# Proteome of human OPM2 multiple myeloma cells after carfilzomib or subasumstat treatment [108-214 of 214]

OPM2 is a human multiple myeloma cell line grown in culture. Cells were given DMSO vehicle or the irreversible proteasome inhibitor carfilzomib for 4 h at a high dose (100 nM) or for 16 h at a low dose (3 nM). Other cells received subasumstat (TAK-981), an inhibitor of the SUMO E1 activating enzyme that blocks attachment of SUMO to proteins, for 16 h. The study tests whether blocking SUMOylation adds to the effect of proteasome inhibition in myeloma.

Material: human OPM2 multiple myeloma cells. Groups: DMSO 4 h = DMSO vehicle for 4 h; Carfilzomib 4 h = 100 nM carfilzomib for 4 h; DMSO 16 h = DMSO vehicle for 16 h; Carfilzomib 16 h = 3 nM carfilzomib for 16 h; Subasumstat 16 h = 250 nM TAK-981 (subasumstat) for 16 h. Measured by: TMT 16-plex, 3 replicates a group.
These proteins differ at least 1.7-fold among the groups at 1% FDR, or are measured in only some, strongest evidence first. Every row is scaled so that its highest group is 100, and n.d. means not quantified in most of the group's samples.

gene,protein,DMSO 4 h,Carfilzomib 4 h,DMSO 16 h,Carfilzomib 16 h,Subasumstat 16 h
MAGEH1,Melanoma-associated antigen H1,60,70,56,100,57
MBD4,Methyl-CpG-binding domain protein 4,58,65,62,100,75
NQO1,NAD(P)H dehydrogenase [quinone] 1,49,54,61,100,95
CLSPN,Claspin,52,64,55,99,100
ELF3,ETS-related transcription factor Elf-3,79,98,67,100,47
TAX1BP1,Tax1-binding protein 1,56,59,68,100,80
MORF4L1,Mortality factor 4-like protein 1,63,82,66,100,57
TRIM35,E3 ubiquitin-protein ligase TRIM35,50,79,56,100,55
CDC123,Translation initiation factor eIF2 assembly protein,69,81,58,100,60
RRM1,Ribonucleoside-diphosphate reductase large subunit,61,73,56,100,72
MELK,Maternal embryonic leucine zipper kinase,48,38,100,37,93
PALLD,Palladin,48,51,67,100,66
ASB2,Ankyrin repeat and SOCS box protein 2,72,100,61,51,70
SWT1,Transcriptional protein SWT1,53,69,69,100,72
TTC31,Tetratricopeptide repeat protein 31,48,71,68,100,75
ANLN,Anillin,64,72,57,87,100
RNF111,E3 ubiquitin-protein ligase Arkadia,45,55,62,100,72
CEP104,Centrosomal protein of 104 kDa,57,65,67,100,72
CREBZF,CREB/ATF bZIP transcription factor,54,64,62,100,56
CDT1,DNA replication factor Cdt1,66,100,52,75,59
CDCA7L,Cell division cycle-associated 7-like protein,91,100,68,41,70
APEX2,DNA-(apurinic or apyrimidinic site) endonuclease 2,61,74,53,100,60
KMT5A,N-lysine methyltransferase KMT5A,52,70,61,100,82
SDE2,Splicing regulator SDE2,54,75,57,100,57
WIPF2,WAS/WASL-interacting protein family member 2,48,58,50,100,60
RAD51AP1,RAD51-associated protein 1,49,57,50,100,76
KIF20A,Kinesin-like protein KIF20A,80,92,75,56,100
PRAME,Melanoma antigen preferentially expressed in tumors,62,83,49,100,46
ORC6,Origin recognition complex subunit 6,62,73,54,100,75
TTLL7,Tubulin polyglutamylase TTLL7,38,32,31,100,41
RBM23,Probable RNA-binding protein 23,43,47,64,100,50
OBSCN,Obscurin,94,50,92,56,100
BGN,Biglycan,100,79,57,38,51
HIPK1,Homeodomain-interacting protein kinase 1,65,53,71,56,100
CAMKK2,Calcium/calmodulin-dependent protein kinase kinase 2,55,100,55,49,48
TIMM17B,Mitochondrial import inner membrane translocase subunit Tim17-B,42,55,61,100,36
ECT2,Protein ECT2,79,91,64,54,100
FBXO5,F-box only protein 5,57,67,64,95,100
TRMT112,Multifunctional methyltransferase subunit TRM112-like protein,66,89,56,100,57
MPC2,Mitochondrial pyruvate carrier 2,39,42,76,100,43
TTLL4,Tubulin monoglutamylase TTLL4,55,62,50,100,34
HOOK2,Protein Hook homolog 2,52,52,100,39,96
NPRL3,GATOR1 complex protein NPRL3,40,100,51,56,45
ZNF213,Zinc finger protein 213,47,53,42,100,43
TRAF3IP1,TRAF3-interacting protein 1,56,58,69,100,71
SCNM1,Sodium channel modifier 1,57,68,69,100,71
WSB1,WD repeat and SOCS box-containing protein 1,55,83,71,100,81
ADIPOR2,Adiponectin receptor protein 2,55,81,55,100,59
IFI35,Interferon-induced 35 kDa protein,79,100,63,53,73
COA1,Cytochrome c oxidase assembly factor 1 homolog,59,72,57,100,43
SETMAR,Histone-lysine N-methyltransferase SETMAR,100,74,84,79,47
FNIP1,Folliculin-interacting protein 1,53,67,56,100,69
PIMREG,Protein PIMREG,61,74,60,54,100
C1orf43,Protein C1orf43,53,72,54,100,59
MAGEA12,Melanoma-associated antigen 12,62,92,56,100,59
CTNNAL1,Alpha-catulin,57,67,67,100,74
ZNF746,Zinc finger protein 746,64,95,68,100,55
SELENOK,Selenoprotein K,42,41,64,100,44
AKIP1,A-kinase-interacting protein 1,56,85,58,100,63
CDC25B,M-phase inducer phosphatase 2,57,84,65,63,100
PRAG1,Inactive tyrosine-protein kinase PRAG1,78,75,78,47,100
RHPN2,Rhophilin-2,86,100,55,57,71
UBE2C,Ubiquitin-conjugating enzyme E2 C,82,100,63,55,84
MAP1LC3B/MAP1LC3B2/MAP1LC3A,Microtubule-associated protein 1 light chain 3 beta,56,60,69,100,72
FN1,Fibronectin,100,66,55,43,41
FAR1,Fatty acyl-CoA reductase 1,70,100,54,98,58
CEBPB,CCAAT/enhancer-binding protein beta,72,75,59,100,56
IFRD1,Interferon-related developmental regulator 1,52,63,62,100,54
FTL,Ferritin light chain,66,90,48,100,44
DNAJB1,DnaJ homolog subfamily B member 1,62,66,57,100,77
EIF2AK1,Eukaryotic translation initiation factor 2-alpha kinase 1,47,64,41,100,62
C14orf119,Uncharacterized protein C14orf119,57,79,65,100,63
VDAC1,Non-selective voltage-gated ion channel VDAC1,53,57,70,100,45
TRIM37,E3 ubiquitin-protein ligase TRIM37,50,41,49,100,54
TOMM40,Mitochondrial import receptor subunit TOM40 homolog,58,55,80,100,50
UBALD2,UBA-like domain-containing protein 2,65,100,53,43,63
ORMDL3,ORM1-like protein 3,46,43,54,100,47
DLG5,Disks large homolog 5,57,56,56,100,59
F13A1,Coagulation factor XIII A chain,100,74,60,44,52
SCAND1,SCAN domain-containing protein 1,57,100,65,73,53
INO80B,INO80 complex subunit B,58,62,61,100,60
CCDC15,Coiled-coil domain-containing protein 15,44,51,60,100,68
MAFG,Transcription factor MafG,54,73,67,100,71
NBEAL2,Neurobeachin-like protein 2,100,99,67,54,66
BRPF3,Bromodomain and PHD finger-containing protein 3,55,100,68,74,70
ISG20,Interferon-stimulated gene 20 kDa protein,57,62,81,100,72
LDLR,Low-density lipoprotein receptor,84,78,63,100,54
MIIP,Migration and invasion-inhibitory protein,53,83,69,100,59
RGL2,Ral guanine nucleotide dissociation stimulator-like 2,64,59,100,52,95
INVS,Inversin,69,84,57,100,68
MX1,Interferon-induced GTP-binding protein Mx1,80,78,67,57,100
IFI27L2,Interferon alpha-inducible protein 27-like protein 2,64,55,68,100,55
CEP70,Centrosomal protein of 70 kDa,59,100,63,63,57
SLC25A13,"Electrogenic aspartate/glutamate antiporter SLC25A13, mitochondrial",50,63,89,100,54
TMEM165,Putative divalent cation/proton antiporter TMEM165,58,50,76,100,52
REXO5,RNA exonuclease 5,60,53,76,55,100
MARCHF6,E3 ubiquitin-protein ligase MARCHF6,57,86,54,100,58
BTBD10,BTB/POZ domain-containing protein 10,54,59,57,100,61
IFT74,Intraflagellar transport protein 74 homolog,66,54,96,67,100
PRDM1,PR domain zinc finger protein 1,75,100,77,90,56
TARBP1,tRNA (guanosine(18)-2'-O)-methyltransferase TARBP1,76,66,87,56,100
PSMB7,Proteasome subunit beta type-7,90,56,88,100,86
TOMM6,Mitochondrial import receptor subunit TOM6 homolog,57,57,71,100,50
C6orf89,Bombesin receptor-activated protein C6orf89,57,69,59,100,56
ADGRE5,Adhesion G protein-coupled receptor E5,94,78,79,57,100
KLHL20,Kelch-like protein 20,63,69,66,100,55
DACH2,Dachshund homolog 2,58,59,71,100,63